# Distribution of Saccharomyces cerevisiae proteins across differential centrifugation fractions (rows 1–389 of 3502)

Budding yeast grown to early log phase in synthetic glucose medium were converted to spheroplasts with zymolyase, lysed by hypo-osmotic swelling and gentle Dounce homogenization, and spun in a series of increasing speeds (1,000 to 78,000 g). Each pellet and the final supernatant, which stands for the cytosol, were analysed. Because this method only partially separates organelles, proteins from the same compartment share a characteristic profile across the fractions rather than being confined to a single one.

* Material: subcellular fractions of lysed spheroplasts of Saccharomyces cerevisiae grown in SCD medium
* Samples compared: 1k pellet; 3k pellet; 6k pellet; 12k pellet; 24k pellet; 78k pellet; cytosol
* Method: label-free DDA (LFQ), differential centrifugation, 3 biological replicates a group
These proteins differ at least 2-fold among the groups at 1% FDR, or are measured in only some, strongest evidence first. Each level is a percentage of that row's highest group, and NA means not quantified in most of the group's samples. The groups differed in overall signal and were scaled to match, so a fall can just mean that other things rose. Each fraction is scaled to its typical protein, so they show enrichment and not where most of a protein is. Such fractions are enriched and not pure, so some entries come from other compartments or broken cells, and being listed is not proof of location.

gene	1k pellet	3k pellet	6k pellet	12k pellet	24k pellet	78k pellet	cytosol
ATP1	100	98	29	<1	<1	NA	<1
TOM70	71	100	26	2	<1	<1	<1
ATP2	82	100	29	<1	<1	NA	NA
ILV5	94	100	29	<1	<1	<1	<1
PHO88	72	90	100	42	15	2	<1
ARG5,6	79	100	27	<1	<1	<1	<1
ACO1	71	100	21	<1	<1	NA	<1
SHM1	90	100	25	<1	<1	<1	NA
ILV6	72	100	25	<1	NA	NA	<1
ILV3	87	100	28	<1	<1	<1	<1
IDP1	80	100	24	<1	<1	<1	<1
SSS1	75	86	100	52	16	2	<1
BAT1	99	100	29	<1	<1	<1	<1
MIR1	85	100	27	<1	<1	NA	NA
HSP60	78	100	24	<1	<1	<1	<1
ERG1	86	95	100	50	17	2	<1
MAE1	70	100	25	<1	NA	NA	NA
ADH3	77	100	25	<1	<1	<1	<1
ARG7	82	100	15	<1	NA	NA	<1
QCR2	63	100	24	<1	NA	<1	NA
CIT1	72	100	22	<1	<1	<1	NA
SEC17	44	53	86	100	82	24	<1
SSC1	77	100	26	<1	<1	NA	<1
PMA1/PMA2	98	100	90	61	15	2	<1
LPD1	85	100	18	<1	<1	<1	NA
HMG1	53	69	100	32	5	<1	NA
LAT1	81	100	25	<1	<1	<1	NA
GCV2	77	100	21	<1	NA	NA	<1
LEU9	90	100	25	<1	<1	NA	<1
LYS12	78	100	23	<1	NA	NA	<1
ILV1	72	100	25	<1	<1	<1	NA
HSP10	85	100	22	<1	<1	NA	<1
FAA1	94	100	96	88	60	19	<1
PMT2	71	84	100	44	10	<1	NA
NDE1	77	100	30	1	<1	NA	NA
MIS1	83	100	27	<1	<1	2	<1
PST2	100	66	58	24	6	<1	8
LSC2	78	100	25	<1	<1	NA	NA
EMP70	19	17	33	85	100	32	<1
LYS4	84	100	25	<1	NA	NA	NA
NCP1	79	89	100	47	13	<1	<1
ZRC1	38	52	100	35	14	<1	<1
ALD5	76	100	27	<1	<1	NA	NA
KGD1	79	100	23	<1	<1	NA	NA
SSM4	74	84	100	46	14	<1	NA
TOM40	80	100	27	<1	<1	<1	NA
MCY1	76	100	26	<1	<1	NA	<1
ILV2	75	100	21	<1	NA	NA	<1
TCB3	100	89	68	54	19	<1	<1
ACP1	76	100	24	<1	<1	NA	<1
LHS1	73	91	100	38	14	<1	<1
DPM1	98	100	77	55	27	5	<1
FKS1	64	60	79	100	87	28	<1
MDH1	89	100	26	<1	<1	NA	NA
MNN1	29	28	45	100	100	32	<1
PET9	82	100	29	1	<1	NA	NA
FET5	44	56	100	57	31	7	<1
AAC1	92	100	27	1	<1	NA	NA
TIM44	81	100	21	<1	NA	<1	NA
YBT1	31	47	100	35	9	<1	<1
PEP1	27	29	43	86	100	43	<1
KAR2	80	92	100	47	16	3	<1
NUM1	100	85	36	15	2	<1	2
NUP120	36	49	100	24	3	<1	10
CPR5	77	75	100	42	14	1	<1
COX12	86	100	24	<1	<1	NA	1
KEX1	17	14	29	84	100	32	<1
PDR5	93	99	100	94	30	<1	NA
LEU4	91	100	25	<1	NA	NA	<1
ARG8	93	100	28	<1	NA	NA	<1
POR1	78	100	26	2	<1	NA	NA
FPR2	72	79	100	44	13	3	<1
DAP2	38	51	100	46	15	<1	<1
MDH3	100	74	65	85	56	12	<1
EHT1	92	96	100	62	34	8	<1
ODC2	80	100	28	<1	NA	NA	NA
VAC8	37	54	100	40	9	<1	<1
NUP192	29	50	100	22	<1	<1	NA
PDI1	76	79	100	43	13	2	1
PHB1	83	100	24	<1	<1	NA	NA
TYW1	100	96	76	44	18	<1	NA
NSP1	35	60	100	25	4	<1	2
FSF1	67	100	27	<1	NA	NA	<1
VPH1	37	48	100	44	16	2	<1
FAA3	67	76	95	100	77	44	<1
VTC2	51	58	100	41	8	<1	<1
CYM1	81	100	22	<1	<1	<1	NA
TIM10	85	100	25	3	2	<1	5
WBP1	85	91	100	45	12	<1	NA
ANP1	35	37	49	98	100	42	<1
YOP1	84	100	70	51	23	5	<1
SLC1	88	100	100	50	20	<1	NA
PHO8	40	52	100	39	9	1	<1
GAP1	27	26	44	88	100	26	<1
DLD1	64	100	26	<1	NA	NA	NA
RIP1	50	100	34	<1	NA	NA	<1
MNP1	69	100	24	<1	NA	NA	NA
TUF1	74	100	32	5	3	<1	<1
IML2	52	85	100	74	71	20	<1
CBR1	73	85	100	38	11	<1	<1
NUC1	81	100	27	<1	NA	NA	NA
HEM1	90	100	22	<1	NA	NA	NA
NUP84	37	50	100	23	3	<1	10
ATP17	74	100	25	<1	NA	NA	NA
AAP1	18	25	19	18	14	<1	100
HOC1	46	49	65	100	88	33	1
RDL1	100	87	51	35	18	1	40
VTC4	39	54	100	40	10	<1	<1
RGD2	5	5	13	47	100	72	<1
PDB1	94	100	25	<1	NA	<1	NA
MNN10	54	51	69	100	85	28	1
SCS2	76	94	100	41	11	3	1
IDH1	74	100	28	<1	NA	NA	NA
ELO3	70	61	100	49	12	<1	1
MMF1	80	100	23	<1	NA	NA	<1
MCD4	67	85	100	47	12	<1	NA
QCR7	76	100	21	<1	NA	NA	NA
STE24	71	85	100	44	11	<1	NA
HXT1	80	85	100	78	30	<1	NA
GNP1	44	41	55	100	89	25	<1
MAM3	44	61	100	39	13	<1	NA
HSP78	83	100	24	<1	<1	<1	NA
PDA1	80	100	26	<1	NA	NA	NA
SMF3	38	56	100	49	13	<1	NA
DLD2	32	100	23	<1	<1	<1	4
RAS2	100	85	67	49	18	<1	10
MRPL11	40	100	13	NA	NA	<1	NA
TOM22	89	100	28	2	<1	NA	<1
MGE1	82	100	28	<1	NA	NA	NA
RSM23	82	100	22	<1	NA	NA	NA
YGR266W	94	88	100	69	14	<1	NA
PIM1	90	100	33	<1	<1	<1	NA
TOS1	58	63	100	45	25	6	<1
MNN11	52	50	69	100	92	32	1
EMC1	68	83	100	55	16	<1	NA
EMP24	82	88	100	68	55	29	1
VTI1	49	55	91	100	90	33	2
TIM11	77	100	27	<1	NA	NA	NA
ALD4	96	100	14	NA	NA	NA	<1
MAM33	68	100	28	<1	NA	NA	NA
PAN5	76	100	29	16	12	1	74
YCF1	36	50	100	45	16	<1	NA
NUP159	41	61	100	23	<1	NA	14
ERG5	72	85	100	50	16	<1	NA
KIN2	80	80	87	100	69	30	<1
GCV1	69	100	27	<1	<1	<1	NA
MEF1	61	100	23	NA	NA	NA	<1
SSO2	100	96	81	54	19	2	<1
YNR021W	74	82	100	46	14	<1	NA
YCK1	95	100	93	75	26	3	<1
OLE1	67	77	100	48	15	<1	NA
MGM1	77	100	29	<1	<1	NA	NA
NUP170	28	52	100	20	<1	<1	NA
HEM15	92	100	26	<1	NA	NA	NA
AKR1	20	18	28	69	100	43	<1
GAS5	91	95	100	73	24	<1	2
GAS3	78	79	100	93	40	<1	3
ERG11	76	78	100	47	14	1	NA
ERV25	90	75	100	72	61	30	1
ATP3	68	100	19	<1	NA	NA	NA
MRPL3	67	100	22	<1	<1	<1	NA
NUP82	29	59	100	22	1	NA	<1
YET3	86	100	100	44	15	<1	NA
MCX1	72	100	22	NA	NA	NA	<1
ERV46	62	62	76	89	100	46	1
RMD9	79	100	15	<1	NA	<1	NA
MRP51	72	100	15	<1	NA	NA	NA
ERG25	61	57	100	39	12	<1	NA
SCM4	45	100	15	2	<1	NA	<1
CYT1	66	100	28	<1	NA	NA	NA
APE2	72	92	35	20	18	2	100
NUP100	49	75	100	23	2	2	2
GOS1	30	28	46	89	100	45	2
ERP1	95	98	100	82	66	36	1
MDM38	81	100	26	<1	NA	NA	NA
COX5A	83	100	29	<1	NA	NA	NA
AIP1	25	27	20	21	17	1	100
PMR1	46	46	58	95	100	48	1
NUP157	30	50	100	21	<1	NA	NA
CHO2	95	100	93	78	29	<1	<1
COX4	79	100	27	<1	NA	NA	NA
PTC7	78	100	43	9	<1	NA	<1
TIM50	81	100	29	<1	NA	NA	NA
RSN1	100	96	93	76	36	<1	NA
YLR419W	59	56	78	92	100	77	1
YIL108W	50	59	100	91	17	<1	NA
PBR1	79	87	100	58	17	<1	NA
CCP1	77	100	21	2	<1	NA	7
YPT7	66	79	100	62	26	8	2
LCB1	77	99	100	51	17	<1	NA
COX2	84	100	24	<1	NA	NA	NA
GSF2	80	89	100	48	13	1	NA
EMP47	42	37	34	76	100	51	<1
ETR1	67	100	21	2	2	6	1
MNN9	52	57	74	100	89	33	2
ATP15	80	100	25	<1	NA	NA	NA
TCB1	96	100	74	60	23	<1	NA
YHM2	64	100	28	<1	<1	NA	<1
TRM5	45	49	25	21	19	1	100
NIC96	28	48	100	18	2	<1	NA
TIM9	87	100	25	3	3	<1	5
YMR295C	63	50	89	100	59	9	<1
TIP20	87	92	100	63	26	2	1
CCC1	43	62	100	52	18	1	NA
RHO5	90	100	96	54	22	6	2
PGA2	73	78	100	49	14	<1	NA
CYB5	52	48	100	31	12	<1	NA
ECM32	79	97	100	74	76	83	<1
ERG28	73	92	100	42	13	<1	NA
YGR283C	35	25	47	67	100	87	<1
BNA3	83	100	27	1	NA	NA	21
TUP1	64	35	21	21	19	2	100
SIL1	69	95	100	42	17	NA	<1
ERG4	50	59	100	45	14	1	NA
OAC1	82	100	26	<1	NA	NA	<1
TOH1	84	66	100	66	21	1	NA
ARI1	16	19	16	15	15	<1	100
SEC63	73	94	100	50	12	<1	<1
POM34	37	53	100	23	<1	NA	NA
PAM18	82	100	25	<1	NA	NA	NA
CAR1	21	24	18	19	17	1	100
PCM1	22	27	19	22	17	2	100
ABP140	28	30	22	23	21	1	100
SAM3	79	73	100	97	35	2	<1
STT3	84	100	95	46	12	<1	NA
COX6	75	100	25	<1	NA	NA	NA
SPF1	80	94	100	50	15	<1	NA
ASK10	2	6	51	87	100	73	1
SDH1	87	100	27	<1	<1	<1	NA
ADE16	23	26	20	20	18	2	100
TAF1	91	89	91	97	100	77	2
RTN1	87	100	69	56	26	6	2
RIM1	81	100	23	<1	NA	NA	NA
ERG6	100	99	72	47	36	4	2
PHO91	32	49	100	41	11	<1	NA
FRD1	20	23	19	19	18	2	100
ATP11	86	100	21	<1	NA	NA	6
RHO1	63	61	100	54	27	3	<1
EPS1	32	27	38	100	86	39	<1
COY1	41	38	35	90	100	55	1
YPR148C	28	28	28	29	21	1	100
MSN5	11	19	25	15	9	<1	100
MIC19	82	100	25	<1	NA	NA	NA
KOG1	37	52	100	49	14	1	15
MIA40	78	100	32	<1	NA	NA	NA
ALO1	81	100	29	4	<1	NA	NA
VPS45	22	21	34	91	100	35	2
TOM71	77	100	27	<1	NA	NA	NA
NUP53	30	59	100	20	<1	NA	<1
YIP5	17	16	27	74	100	40	1
MKC7	84	73	100	69	17	2	2
SSQ1	52	100	13	<1	NA	NA	NA
ERG9	69	81	100	50	14	1	NA
VMA6	41	47	100	52	26	6	3
MCR1	79	100	26	5	5	3	10
KAP95	60	69	100	26	13	3	34
SFB2	34	35	30	62	100	73	1
AUR1	19	14	31	82	100	33	2
IDH2	87	100	27	<1	NA	NA	NA
SOD2	65	100	27	1	NA	NA	<1
SNC2	32	27	32	79	100	28	2
NUD1	22	43	100	27	<1	NA	NA
YKL100C	28	47	100	21	1	NA	NA
TUM1	75	100	34	16	9	1	84
YOL098C	22	30	20	21	18	1	100
ARE2	61	79	100	48	13	2	3
CSE1	21	23	20	22	24	<1	100
GEM1	80	100	25	1	NA	NA	NA
CAP2	59	45	29	26	23	2	100
PET10	100	86	59	44	35	1	5
YLH47	70	100	19	NA	<1	NA	NA
EFR3	100	99	100	70	16	2	<1
TAT1	75	82	100	84	34	2	NA
MXR1	32	40	25	18	17	2	100
GDA1	32	29	41	94	100	42	4
ADE17	20	23	18	19	17	<1	100
TIM23	81	100	24	<1	NA	NA	NA
CSC1	36	52	100	64	34	2	NA
APE3	53	64	100	48	20	4	22
ATP4	74	100	23	<1	NA	NA	NA
TY1B-BL	46	39	35	80	100	36	1
SAC7	77	70	98	100	71	89	3
MRH1	97	100	86	65	16	2	NA
TY2B-C	47	39	36	78	100	42	3
DCP2	100	85	61	41	24	2	16
YIF1	86	86	94	94	100	63	3
TPM2	25	31	23	23	18	2	100
LSP1	100	89	57	29	8	<1	9
CDC14	75	68	93	88	100	36	2
NUP145	35	52	100	21	2	<1	7
GAS1	78	77	100	75	32	3	2
IST2	92	100	70	45	15	<1	2
SEY1	92	100	90	58	25	<1	NA
EMC2	76	86	100	46	11	2	NA
HXT3	89	88	100	78	29	2	NA
LRO1	67	78	100	40	3	<1	NA
CCS1	37	39	24	22	19	2	100
YMR099C	28	32	25	21	19	4	100
DAP1	73	83	89	59	31	2	100
NUP188	27	50	100	19	<1	3	<1
PTC5	92	100	23	5	4	2	<1
KAP120	22	41	100	35	8	<1	44
MNN2	34	35	51	100	89	34	3
MSC6	67	100	20	NA	<1	NA	NA
PUS4	61	88	29	14	11	3	100
SEG1	100	81	37	21	9	9	<1
PEP5	41	55	100	64	42	30	1
CMC1	91	100	14	2	1	3	2
KRE2	36	34	50	100	96	31	2
CDC42	75	79	100	68	32	7	3
GET3	85	93	100	49	21	3	37
COR1	71	100	24	<1	NA	NA	NA
MRI1	22	24	20	21	19	2	100
NPT1	22	26	20	20	19	3	100
ATP5	84	100	23	<1	NA	NA	NA
FLC2	48	41	77	100	57	2	NA
HXK1	22	22	20	21	22	1	100
NAB6	100	86	81	62	54	70	3
TCD2	82	100	27	<1	NA	NA	NA
HLJ1	87	100	87	48	14	1	NA
CRM1	24	24	20	20	18	3	100
AST1	51	55	91	100	43	2	NA
LYS2	20	24	18	20	17	2	100
GPA1	83	93	100	80	26	<1	NA
NUP85	36	52	100	24	4	<1	11
TVP18	22	20	41	95	100	30	<1
YLR413W	83	87	100	85	44	2	NA
OSH7	100	81	60	28	10	4	35
MNN5	37	36	60	100	97	36	1
SPE2	19	20	19	18	17	1	100
KTR3	37	32	41	90	100	45	3
PDX3	19	25	19	21	20	3	100
YCK2	98	100	86	69	31	14	3
SAC3	23	46	100	10	1	2	NA
NUP49	33	61	100	21	<1	NA	NA
SOL3	21	25	19	20	18	3	100
CNM67	14	33	100	25	<1	<1	NA
STE2	66	34	67	100	58	3	2
COA6	94	100	23	6	4	12	3
UBC6	91	100	99	48	14	2	NA
ATP20	76	100	21	<1	NA	NA	NA
NDC1	29	54	100	24	2	NA	NA
SCJ1	73	79	100	40	17	1	NA
DPL1	69	78	100	47	12	2	NA
TRS33	17	16	29	68	100	66	3
CAB4	22	23	24	23	19	3	100
MRP8	21	24	21	23	21	1	100
VPS4	34	50	64	49	32	2	100
ATP14	79	100	36	<1	NA	NA	NA
YBL036C	18	23	19	18	15	1	100
KAP104	26	32	23	22	18	1	100
HPT1	21	26	20	18	15	2	100
SHP1	21	21	21	17	13	2	100
YDL086W	26	22	23	23	20	2	100
YOR131C	85	100	23	4	2	NA	25
SEN1	59	66	97	98	100	81	4
LAP3	87	100	36	16	14	3	82
LYS9	20	23	18	19	17	2	100
SRP101	84	89	100	52	15	<1	NA
YHB1	90	100	36	14	13	5	62
SSH1	72	67	100	57	19	1	NA
ERP2	98	70	100	96	84	46	3
CHS1	63	59	84	100	49	2	NA
BNA4	81	100	34	14	6	<1	NA
TOM5	78	100	22	2	NA	NA	NA
NUP57	36	64	100	23	2	NA	NA
GRE3	21	28	18	20	16	1	100
SLG1	73	79	84	100	78	2	3
SEC39	93	70	100	52	9	NA	<1
MET18	25	26	22	25	25	2	100
AIM6	87	81	100	69	42	5	3
CHS2	69	78	100	83	70	2	NA
CLC1	46	38	26	25	24	4	100
GTB1	70	78	100	40	3	1	NA
TAF2	86	86	85	97	100	74	4
TOM20	79	100	27	1	NA	NA	NA
YPT32	88	93	100	82	50	13	5
OSH6	100	100	95	52	11	6	2
ERV14	53	68	100	78	80	40	3
YCK3	41	64	100	38	8	1	<1
MET22	20	26	21	22	17	2	100
RBD2	28	29	33	79	100	39	3
SXM1	21	25	22	23	19	2	100
MRP4	76	100	22	<1	NA	NA	NA
RHO3	88	100	90	70	17	<1	NA
DJP1	91	100	96	60	29	3	46
DSL1	71	92	100	41	12	<1	2
TIM13	96	100	22	3	1	NA	6
ATP16	100	92	37	<1	NA	NA	NA

Mitochondrial proteins, including ATP synthase subunits, TCA cycle enzymes and enzymes of branched-chain amino acid and arginine synthesis, peak in the first two pellets, mostly the 3,000 g pellet (ATP1 peaks in the 1,000 g pellet), and fall to near zero beyond 12,000 g. ER membrane proteins such as SSS1, ERG1, HMG1 and PHO88 peak one step later in the 6,000 g pellet. The plasma membrane ATPase PMA1 is spread almost evenly over the first three pellets, a reminder that large membrane sheets sediment broadly. The six maps come from three biological cultures, each processed twice, so the replicates are not all independent.